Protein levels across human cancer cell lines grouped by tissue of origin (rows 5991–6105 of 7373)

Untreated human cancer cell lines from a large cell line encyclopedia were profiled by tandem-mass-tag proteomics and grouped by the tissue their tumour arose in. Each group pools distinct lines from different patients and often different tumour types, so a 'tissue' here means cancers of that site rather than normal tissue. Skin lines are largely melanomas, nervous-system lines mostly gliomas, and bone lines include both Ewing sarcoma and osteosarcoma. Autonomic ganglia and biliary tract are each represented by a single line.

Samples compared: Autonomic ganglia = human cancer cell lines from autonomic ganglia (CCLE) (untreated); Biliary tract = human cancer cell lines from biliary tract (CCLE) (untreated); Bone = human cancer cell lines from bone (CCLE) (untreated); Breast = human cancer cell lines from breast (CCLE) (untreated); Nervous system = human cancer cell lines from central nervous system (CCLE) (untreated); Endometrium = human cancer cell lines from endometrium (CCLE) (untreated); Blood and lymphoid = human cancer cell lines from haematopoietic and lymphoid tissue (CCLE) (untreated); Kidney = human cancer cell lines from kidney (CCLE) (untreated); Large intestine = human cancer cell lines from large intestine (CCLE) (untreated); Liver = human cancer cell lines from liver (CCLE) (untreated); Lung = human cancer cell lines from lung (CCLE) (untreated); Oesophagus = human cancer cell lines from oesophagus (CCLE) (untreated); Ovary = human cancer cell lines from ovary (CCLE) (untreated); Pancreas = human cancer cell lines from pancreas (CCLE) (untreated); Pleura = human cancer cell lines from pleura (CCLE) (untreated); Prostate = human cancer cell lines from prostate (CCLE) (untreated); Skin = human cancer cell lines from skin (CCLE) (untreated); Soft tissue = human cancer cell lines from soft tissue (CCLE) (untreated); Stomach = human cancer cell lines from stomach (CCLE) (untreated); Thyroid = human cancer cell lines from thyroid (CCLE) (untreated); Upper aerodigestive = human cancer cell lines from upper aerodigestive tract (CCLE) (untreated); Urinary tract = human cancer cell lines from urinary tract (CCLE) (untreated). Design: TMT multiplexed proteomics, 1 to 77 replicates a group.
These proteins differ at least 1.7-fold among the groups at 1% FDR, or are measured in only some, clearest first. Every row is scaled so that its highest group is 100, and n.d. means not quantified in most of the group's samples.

gene name,description,Autonomic ganglia,Biliary tract,Bone,Breast,Nervous system,Endometrium,Blood and lymphoid,Kidney,Large intestine,Liver,Lung,Oesophagus,Ovary,Pancreas,Pleura,Prostate,Skin,Soft tissue,Stomach,Thyroid,Upper aerodigestive,Urinary tract
CHL1,Neural cell adhesion molecule L1-like protein,n.d.,n.d.,51,34,n.d.,n.d.,n.d.,41,44,52,n.d.,49,35,n.d.,38,n.d.,68,52,n.d.,100,n.d.,n.d.
NSMCE4A,Non-structural maintenance of chromosomes element 4 homolog A,54,63,100,53,53,76,73,47,62,63,67,82,73,65,50,65,52,75,60,59,78,65
BCCIP,BRCA2 and CDKN1A-interacting protein,52,89,65,56,45,89,69,75,68,84,75,68,69,73,93,78,65,100,68,60,73,73
RAB15,Ras-related protein Rab-15,53,100,57,70,79,54,46,72,59,65,63,61,68,65,71,59,54,57,63,87,84,62
PFDN4,Prefoldin subunit 4,52,54,82,51,52,53,100,64,52,59,65,50,58,46,40,72,62,52,56,62,50,53
RAD21,Double-strand-break repair protein rad21 homolog,82,95,100,75,61,76,79,53,68,70,76,91,80,74,56,74,64,55,60,57,90,86
UBE2R2,Ubiquitin-conjugating enzyme E2 R2,82,56,60,66,54,61,100,77,67,55,69,51,56,55,79,90,66,68,67,56,52,66
RPL17,Large ribosomal subunit protein uL22,67,54,63,64,64,52,82,83,67,59,67,55,67,64,79,50,78,76,75,100,75,61
COMMD7,COMM domain-containing protein 7,67,50,41,72,67,60,64,74,51,56,60,43,69,52,96,52,74,46,72,100,47,52
PLEKHJ1,Pleckstrin homology domain-containing family J member 1,n.d.,n.d.,n.d.,39,n.d.,n.d.,n.d.,79,n.d.,n.d.,n.d.,n.d.,n.d.,n.d.,100,n.d.,42,n.d.,n.d.,n.d.,44,n.d.
EBAG9,Receptor-binding cancer antigen expressed on SiSo cells,52,84,60,78,59,53,47,61,65,45,66,79,65,63,34,55,44,45,73,50,100,50
WDR82,WD repeat-containing protein 82,79,63,94,67,67,100,67,57,67,71,74,76,70,75,57,84,70,100,64,72,83,72
MOGS,Mannosyl-oligosaccharide glucosidase,47,60,43,63,100,63,42,70,68,84,66,63,74,73,85,48,64,92,64,76,97,59
GET1,Guided entry of tail-anchored proteins factor 1,91,83,94,67,82,81,48,66,70,74,73,62,75,85,50,89,74,73,57,100,62,65
LIMK2,LIM domain kinase 2,39,n.d.,30,56,45,48,66,45,71,43,46,60,61,48,33,52,56,53,58,31,100,49
MAP4K4,Mitogen-activated protein kinase kinase kinase kinase 4,55,36,51,36,65,48,53,52,37,51,47,42,56,49,88,47,53,70,40,100,49,58
POLDIP3,Polymerase delta-interacting protein 3,63,52,100,52,51,75,61,46,52,69,58,62,55,59,38,67,57,68,52,39,71,63
SCAF4,SR-related and CTD-associated factor 4,96,47,88,69,58,75,100,55,68,64,68,66,67,71,50,86,62,78,54,58,76,84
MOCS2,Molybdopterin synthase catalytic subunit,63,31,54,42,100,45,37,54,37,41,46,33,32,48,80,48,48,31,37,47,32,29
MPC1,Mitochondrial pyruvate carrier 1,46,71,68,59,65,59,100,n.d.,67,66,57,52,60,58,54,37,63,48,66,62,69,n.d.
COMMD4,COMM domain-containing protein 4,87,59,54,66,68,60,66,93,52,64,66,47,66,55,100,47,78,75,65,98,51,64
FHIP1B,FHF complex subunit HOOK-interacting protein 1B,n.d.,44,60,72,71,61,50,78,100,68,69,67,65,80,99,70,71,54,81,85,57,62
NAB1,NGFI-A-binding protein 1,64,n.d.,87,57,46,54,43,55,66,56,60,78,60,87,99,49,66,72,67,61,100,83
ATXN7L3,Ataxin-7-like protein 3,69,93,70,64,47,69,99,53,70,85,70,78,59,96,39,100,67,72,71,34,83,81
ELOA,Elongin-A,100,31,60,41,53,51,48,32,40,43,50,50,49,50,54,47,59,55,41,44,60,53
KCTD10,BTB/POZ domain-containing adapter for CUL3-mediated RhoA degradation protein 3,67,60,59,68,74,97,53,80,55,76,63,72,81,63,100,74,64,75,53,78,65,88
TAF9B,Transcription initiation factor TFIID subunit 9B,81,40,100,73,47,72,68,42,75,61,61,66,53,56,26,71,50,59,45,34,69,72
PURG,Purine-rich element-binding protein gamma,n.d.,n.d.,50,64,n.d.,n.d.,n.d.,57,49,44,53,62,49,55,43,100,62,54,85,96,60,43
SUDS3,Sin3 histone deacetylase corepressor complex component SDS3,51,85,100,67,60,84,56,50,63,71,67,91,73,73,61,67,58,60,62,59,72,83
WDR13,WD repeat-containing protein 13,67,40,72,64,68,54,55,62,77,60,65,57,64,65,60,73,73,62,77,100,55,55
CLASRP,CLK4-associating serine/arginine rich protein,69,100,72,67,56,81,89,51,70,78,76,86,70,72,62,68,65,70,68,49,74,89
ARFGEF1,Brefeldin A-inhibited guanine nucleotide-exchange protein 1,36,51,41,64,56,43,67,96,64,55,58,50,70,58,89,63,62,51,67,100,51,56
APBA1,Amyloid-beta A4 precursor protein-binding family A member 1,65,n.d.,33,n.d.,67,52,25,100,28,n.d.,52,34,83,52,52,n.d.,n.d.,32,26,55,n.d.,n.d.
SUGP2,SURP and G-patch domain-containing protein 2,52,100,52,42,64,53,50,56,38,58,47,35,53,43,53,61,54,53,43,40,40,53
MAP3K2,Mitogen-activated protein kinase kinase kinase 2,n.d.,n.d.,38,46,52,60,52,64,42,40,45,39,44,39,100,45,49,44,45,26,37,36
SLC38A9,Neutral amino acid transporter 9,n.d.,33,33,32,46,31,31,27,30,31,35,42,34,33,32,24,25,36,27,100,36,36
FKBP4,Peptidyl-prolyl cis-trans isomerase FKBP4,100,34,55,80,34,68,62,52,55,40,51,50,54,48,65,90,48,46,47,33,37,42
MRPS31,Small ribosomal subunit protein mS31,86,87,100,72,51,86,96,52,79,74,79,87,73,77,58,92,74,59,69,49,95,70
CDC37L1,Hsp90 co-chaperone Cdc37-like 1,51,39,100,84,77,71,72,71,78,51,64,58,57,42,59,70,61,72,73,50,55,67
RAB33A,Ras-related protein Rab-33A,n.d.,n.d.,62,53,53,39,100,50,n.d.,57,52,47,48,41,n.d.,74,40,35,45,40,47,43
GMPR2,GMP reductase 2,78,78,66,77,45,42,84,53,81,68,75,45,70,57,80,68,68,76,61,100,48,52
TNFRSF19,Tumor necrosis factor receptor superfamily member 19,n.d.,n.d.,n.d.,n.d.,n.d.,n.d.,n.d.,n.d.,n.d.,n.d.,n.d.,n.d.,n.d.,n.d.,n.d.,35,n.d.,100,49,28,n.d.,n.d.
TOR1A,Torsin-1A,100,66,67,73,89,79,51,53,59,67,74,67,66,68,76,56,64,81,64,95,89,87
C1orf122,Uncharacterized protein C1orf122,n.d.,n.d.,67,85,63,73,100,76,78,64,68,65,76,57,63,60,64,81,73,27,61,72
HROB,Homologous recombination OB-fold protein,86,61,n.d.,n.d.,n.d.,n.d.,n.d.,n.d.,n.d.,n.d.,n.d.,n.d.,n.d.,n.d.,n.d.,n.d.,n.d.,100,n.d.,43,n.d.,n.d.
PCCA,"Propionyl-CoA carboxylase alpha chain, mitochondrial",45,100,42,47,36,52,33,44,52,55,41,35,38,54,57,50,33,48,41,37,37,36
TBC1D22B,TBC1 domain family member 22B,44,n.d.,66,90,49,54,81,100,63,72,65,75,58,78,56,n.d.,65,48,69,37,58,65
IFT25,Intraflagellar transport protein 25 homolog,n.d.,42,75,70,61,50,100,69,56,52,60,36,49,56,57,37,64,90,33,72,44,n.d.
GDI1,Rab GDP dissociation inhibitor alpha,79,72,53,85,74,52,73,80,67,61,68,40,52,56,66,64,77,59,78,100,40,67
PGAP6,Post-GPI attachment to proteins factor 6,54,60,41,n.d.,53,47,43,58,45,57,45,49,54,48,54,45,100,81,48,33,n.d.,n.d.
LZTFL1,Leucine zipper transcription factor-like protein 1,48,30,81,59,65,84,67,85,78,50,60,56,47,44,100,68,82,56,61,92,35,78
TBC1D17,TBC1 domain family member 17,37,54,59,77,63,52,65,98,63,66,60,46,55,57,100,69,63,72,92,100,44,44
CENPS,Centromere protein S,82,45,100,64,66,65,73,48,58,59,64,71,64,54,31,71,57,52,62,45,61,60
ZZZ3,ZZ-type zinc finger-containing protein 3,90,36,100,54,58,81,73,41,60,52,57,73,60,63,41,71,56,63,44,38,66,79
PNPLA8,Calcium-independent phospholipase A2-gamma,61,62,53,58,100,47,46,59,54,52,61,42,60,60,55,55,58,48,53,97,64,64
APOBEC3A,DNA dC->dU-editing enzyme APOBEC-3A,31,n.d.,38,37,47,63,29,42,38,36,40,77,37,51,27,38,46,100,27,56,45,79
DDX51,ATP-dependent RNA helicase DDX51,54,83,87,74,68,76,97,61,86,83,83,87,70,69,100,67,73,81,74,72,100,72
HEATR1,HEAT repeat-containing protein 1,35,84,46,44,55,63,44,49,57,66,58,59,58,54,100,42,51,65,59,65,59,54
USP47,Ubiquitin carboxyl-terminal hydrolase 47,75,55,56,66,65,58,100,97,72,68,65,57,57,56,80,69,68,77,62,77,59,61
BCS1L,Mitochondrial chaperone BCS1,63,73,60,46,54,53,40,43,58,62,57,41,63,59,100,41,54,45,42,79,49,35
LIPT2,"Octanoyl-[acyl-carrier-protein]:protein N-octanoyltransferase LIPT2, mitochondrial",27,73,100,36,40,53,38,37,46,43,52,42,59,65,30,87,n.d.,69,38,27,37,43
FAM204A,Protein FAM204A,74,40,47,52,46,75,100,n.d.,80,n.d.,58,77,58,63,n.d.,36,n.d.,53,70,n.d.,70,44
ARV1,Protein ARV1,n.d.,100,46,61,99,42,38,56,48,54,56,43,57,58,57,51,66,80,50,66,n.d.,66
RAP2C,Ras-related protein Rap-2c,57,96,79,100,96,66,86,79,77,90,83,70,96,83,82,41,58,71,89,92,84,81
COIL,Coilin,100,99,78,62,48,71,55,47,48,78,65,60,69,64,54,72,49,85,49,35,78,65
GAN,Gigaxonin,64,87,40,82,61,59,64,81,100,64,68,74,55,59,82,57,58,50,81,85,74,55
AAR2,Protein AAR2 homolog,38,51,54,69,84,61,59,72,67,75,70,73,59,58,84,63,78,77,71,100,82,71
UGT1A10,UDP-glucuronosyltransferase 1A10,n.d.,n.d.,n.d.,52,n.d.,n.d.,n.d.,n.d.,99,n.d.,62,n.d.,n.d.,n.d.,n.d.,36,63,n.d.,n.d.,53,72,100
WDR73,Integrator complex assembly factor WDR73,83,39,70,80,58,83,100,60,67,79,72,80,71,64,52,51,76,92,72,50,58,70
GARS1,Glycine--tRNA ligase,66,100,79,61,65,58,91,95,69,63,66,57,61,58,68,51,73,66,94,72,52,45
MCCC2,"Methylcrotonoyl-CoA carboxylase beta chain, mitochondrial",75,100,41,86,51,90,55,52,81,75,66,70,66,71,52,36,61,74,65,54,71,52
ARL8A,ADP-ribosylation factor-like protein 8A,97,100,38,78,80,55,48,76,61,54,56,46,56,63,52,78,70,63,76,72,62,48
DDX1,ATP-dependent RNA helicase DDX1,100,46,96,77,85,95,100,71,89,74,91,85,87,77,97,97,88,91,84,97,84,80
REST,RE1-silencing transcription factor,65,74,86,62,47,100,71,50,58,70,55,77,82,64,53,66,53,55,61,48,64,77
NRDE2,Nuclear exosome regulator NRDE2,75,100,67,57,67,72,55,41,68,76,74,74,73,64,57,57,58,71,68,46,79,64
RHBDF2,Inactive rhomboid protein 2,64,100,41,44,53,46,42,96,50,58,42,46,44,50,67,46,40,36,34,42,90,54
MCM10,Protein MCM10 homolog,n.d.,n.d.,79,58,57,55,100,73,59,63,72,59,67,60,40,62,64,70,60,55,79,58
MBD6,Methyl-CpG-binding domain protein 6,55,n.d.,100,39,28,30,62,n.d.,50,n.d.,n.d.,56,n.d.,n.d.,28,46,n.d.,37,n.d.,n.d.,41,n.d.
CNOT1,CCR4-NOT transcription complex subunit 1,38,86,58,76,68,54,69,81,73,67,69,60,68,72,100,65,63,74,75,91,61,65
NFYB,Nuclear transcription factor Y subunit beta,37,49,99,73,52,87,100,55,70,68,73,89,70,71,51,80,60,62,77,38,64,81
SNAP29,Synaptosomal-associated protein 29,56,40,63,69,69,53,100,65,70,69,64,63,54,57,43,86,86,61,64,54,59,80
MED10,Mediator of RNA polymerase II transcription subunit 10,82,85,97,70,60,82,100,47,73,65,76,90,71,75,53,79,65,65,68,51,79,86
LRFN4,Leucine rich repeat and fibronectin type III domain containing 4,n.d.,n.d.,100,n.d.,32,n.d.,37,n.d.,n.d.,n.d.,n.d.,n.d.,n.d.,n.d.,n.d.,26,n.d.,41,44,37,n.d.,n.d.
ZMIZ1,Zinc finger MIZ domain-containing protein 1,100,78,67,77,67,56,87,55,59,75,61,59,67,54,70,65,60,52,57,46,53,63
UBXN7,UBX domain-containing protein 7,69,47,62,60,53,83,100,54,71,55,60,68,73,67,52,57,59,64,67,62,59,71
DPH7,Diphthine methyltransferase,46,33,88,80,56,75,95,49,86,66,79,70,70,70,71,63,64,100,80,58,n.d.,59
ARIH1,E3 ubiquitin-protein ligase ARIH1,53,43,54,74,74,66,85,93,73,70,74,70,60,67,89,70,86,93,86,100,51,55
BNC2,Zinc finger protein basonuclin-2,39,n.d.,n.d.,n.d.,n.d.,n.d.,n.d.,n.d.,n.d.,n.d.,n.d.,n.d.,n.d.,n.d.,n.d.,n.d.,100,n.d.,n.d.,n.d.,n.d.,n.d.
SRPRA,Signal recognition particle receptor subunit alpha,50,38,50,47,71,46,45,60,47,56,59,46,53,54,80,36,56,65,68,100,61,67
PTCD3,Small ribosomal subunit protein mS39,45,100,58,62,54,58,46,55,66,70,62,69,65,65,74,56,60,67,61,77,77,54
PICALM,Phosphatidylinositol-binding clathrin assembly protein,39,96,47,66,100,62,53,96,62,68,65,61,83,74,86,54,68,64,77,93,57,70
ERP29,Endoplasmic reticulum resident protein 29,100,51,88,61,60,80,89,58,54,77,68,68,66,62,42,90,67,54,52,43,58,92
FEZ2,Fasciculation and elongation protein zeta-2,57,n.d.,51,62,54,56,46,55,66,69,71,76,65,57,97,83,100,86,53,67,52,56
ATP11A,Phospholipid-transporting ATPase,n.d.,100,37,50,34,53,30,67,55,60,49,58,59,68,62,61,60,54,64,28,48,54
PSMD12,26S proteasome non-ATPase regulatory subunit 12,50,64,37,57,70,50,55,68,64,57,60,53,59,55,100,47,62,65,59,92,55,50
SHOC2,Leucine-rich repeat protein SHOC-2,100,60,65,64,58,61,98,84,62,65,62,58,67,63,64,55,64,65,69,58,57,66
RPS11,Small ribosomal subunit protein uS17,43,62,57,72,78,46,76,95,72,73,68,63,66,71,95,55,79,87,81,100,80,59
TSC22D3,TSC22 domain family protein 3,n.d.,76,43,100,36,35,74,63,45,46,41,56,48,52,41,40,44,42,36,30,81,65
SPC25,Kinetochore protein Spc25,82,41,100,67,65,52,83,67,46,58,59,72,60,65,49,54,73,87,50,80,46,76
MAPKAP1,Target of rapamycin complex 2 subunit MAPKAP1,n.d.,77,61,74,77,47,76,83,78,85,79,64,65,75,86,70,71,57,70,100,69,69
CDC7,Cell division cycle 7-related protein kinase,63,90,100,52,44,60,70,29,51,55,62,60,56,50,28,51,53,74,37,26,43,69
ATP6V1G2,V-type proton ATPase subunit G 2,53,33,70,n.d.,n.d.,26,100,n.d.,n.d.,n.d.,n.d.,n.d.,n.d.,n.d.,44,n.d.,n.d.,n.d.,n.d.,34,n.d.,n.d.
PI4KAP2,Putative phosphatidylinositol 4-kinase alpha-like protein P2,32,92,46,80,91,67,56,72,60,77,71,73,83,74,64,76,73,79,73,100,84,69
STX8,Syntaxin-8,41,76,70,63,87,64,55,61,54,58,67,63,68,56,100,64,77,61,72,75,81,63
ME2,"NAD-dependent malic enzyme, mitochondrial",44,100,55,41,45,62,55,53,61,46,61,42,49,34,73,47,61,61,51,49,50,50
EXOSC1,Exosome complex component CSL4,100,53,80,52,54,74,60,47,52,67,63,74,60,60,56,73,52,62,56,58,69,70
BCL9,B-cell CLL/lymphoma 9 protein,82,53,100,42,47,75,66,49,52,49,52,45,70,42,27,80,60,74,40,29,32,59
IDH3B,"Isocitrate dehydrogenase [NAD] subunit beta, mitochondrial",90,73,66,58,76,73,51,51,64,60,69,77,59,75,72,72,90,73,67,80,100,60
ANO8,Anoctamin-8,n.d.,n.d.,n.d.,n.d.,n.d.,n.d.,n.d.,n.d.,40,n.d.,63,63,n.d.,n.d.,56,49,n.d.,n.d.,51,84,100,n.d.
FAM114A2,Protein FAM114A2,78,46,60,76,83,74,90,100,64,55,71,67,64,61,88,84,73,71,58,69,50,68
MAST4,Microtubule-associated serine/threonine-protein kinase 4,78,n.d.,44,71,74,65,86,73,93,72,61,73,68,75,100,84,68,47,86,67,52,68
NCOA1,Nuclear receptor coactivator 1,58,62,96,52,76,51,81,52,71,59,63,49,49,54,54,66,68,100,60,36,38,65
COQ6,"Ubiquinone biosynthesis monooxygenase COQ6, mitochondrial",60,71,100,72,49,82,52,50,75,67,66,83,65,70,48,90,63,75,70,82,70,59
AMFR,E3 ubiquitin-protein ligase AMFR,59,100,61,68,79,66,52,62,50,55,65,74,57,65,44,74,64,65,57,64,93,78
RBMXL2,"RNA-binding motif protein, X-linked-like-2",87,56,100,50,53,73,61,52,45,65,57,62,56,60,36,66,50,64,59,58,71,50